## Spleen metabolites in young and old male mice three hours after alpha-ketoglutarate injection

Male C57BL/6J mice aged about 3 or 18 months received an intraperitoneal injection of either PBS or alpha-ketoglutarate (10 mg/kg). Their spleens were collected and flash-frozen three hours later, then profiled with a targeted LC-MS/MS panel in negative ion mode. Alpha-ketoglutarate is a TCA cycle intermediate and a cofactor for many dioxygenases, and long-term supplementation has been reported to extend healthspan and lifespan in mice. Its plasma level also falls with age.

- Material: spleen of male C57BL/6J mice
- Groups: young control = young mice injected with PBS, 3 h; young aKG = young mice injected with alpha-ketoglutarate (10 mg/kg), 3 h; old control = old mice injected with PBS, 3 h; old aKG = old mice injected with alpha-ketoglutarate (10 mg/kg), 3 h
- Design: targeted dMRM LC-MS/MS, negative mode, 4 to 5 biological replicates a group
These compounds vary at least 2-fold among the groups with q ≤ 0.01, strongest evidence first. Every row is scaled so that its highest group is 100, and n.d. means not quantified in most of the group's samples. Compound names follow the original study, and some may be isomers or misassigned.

IMP: young control = 100, young aKG = 69, old control = 14, old aKG = 11; Adenylosuccinic acid: young control = 100, young aKG = 98, old control = 17, old aKG = 13; N-Acetylglucosamine phosphate: young control = 66, young aKG = 47, old control = 100, old aKG = 91; dGMP: young control = 100, young aKG = 84, old control = 46, old aKG = 45; gamma-Glutamylcysteine: young control = 63, young aKG = 100, old control = 42, old aKG = 46.

The clearest differences follow age rather than treatment. IMP and adenylosuccinic acid, both intermediates of purine nucleotide synthesis and the purine nucleotide cycle, are several-fold lower in old spleens, while N-acetylglucosamine phosphate is higher. IMP builds up quickly from ATP breakdown once tissue is removed, so differences in handling time could add to the age effect.